Title: Serum bile acids and free fatty acids in healthy adults and gallstone patients with two traditional Chinese medicine syndromes

Fasting serum was collected from healthy adults and from adults with gallstones (cholelithiasis). The patients were divided by traditional Chinese medicine diagnosis into 'Liver Qi Stagnation' and 'Liver-Gallbladder Damp-Heat' syndromes. Bile acids and free fatty acids were quantified against calibration standards by targeted LC-MS/MS. Bile acids are made from cholesterol in the liver, stored in the gallbladder, and converted by gut bacteria into secondary forms such as deoxycholic acid; sulfation is one way the body detoxifies and excretes them.

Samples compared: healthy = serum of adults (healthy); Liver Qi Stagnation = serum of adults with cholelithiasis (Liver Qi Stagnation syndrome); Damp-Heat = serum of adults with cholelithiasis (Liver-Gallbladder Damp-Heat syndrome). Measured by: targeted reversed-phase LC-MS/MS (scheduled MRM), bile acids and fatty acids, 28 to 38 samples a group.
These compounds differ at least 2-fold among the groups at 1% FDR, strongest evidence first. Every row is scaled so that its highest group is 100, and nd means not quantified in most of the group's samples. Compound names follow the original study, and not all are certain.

beta-Ursodeoxycholic acid: healthy = 100, Liver Qi Stagnation = 20, Damp-Heat = 9; Isochenodeoxycholic acid: healthy = 100, Liver Qi Stagnation = 51, Damp-Heat = 9; Murideoxycholic acid: healthy = 100, Liver Qi Stagnation = 24, Damp-Heat = 14; Chenodeoxycholic acid: healthy = 100, Liver Qi Stagnation = 62, Damp-Heat = 15; Isodeoxycholic acid: healthy = 100, Liver Qi Stagnation = 64, Damp-Heat = 16; 3-Epideoxycholic acid: healthy = 100, Liver Qi Stagnation = 31, Damp-Heat = 18; Isolithocholic acid: healthy = 100, Liver Qi Stagnation = 85, Damp-Heat = 15; FA 16:1: healthy = 41, Liver Qi Stagnation = 96, Damp-Heat = 100; omega-Muricholic acid: healthy = 42, Liver Qi Stagnation = 52, Damp-Heat = 100; FA 19:1: healthy = 46, Liver Qi Stagnation = 81, Damp-Heat = 100; Deoxycholic acid 3-sulfate: healthy = 27, Liver Qi Stagnation = 99, Damp-Heat = 100; Glycochenodeoxycholic acid 3-sulfate: healthy = 32, Liver Qi Stagnation = 43, Damp-Heat = 100; FA 10:0: healthy = 100, Liver Qi Stagnation = 44, Damp-Heat = 56.

Several unconjugated bile acids, including chenodeoxycholic acid and secondary or epimeric forms such as 3-epideoxycholic, isochenodeoxycholic and murideoxycholic acids, were highest in healthy serum and lowest in the Damp-Heat group, although omega-muricholic acid was highest in Damp-Heat. Sulfated conjugates went the other way: deoxycholic acid 3-sulfate was raised in both patient groups, and glycochenodeoxycholic acid 3-sulfate was highest in Damp-Heat. The two syndrome groups are traditional clinical categories assigned by practitioners, not biochemically defined subtypes.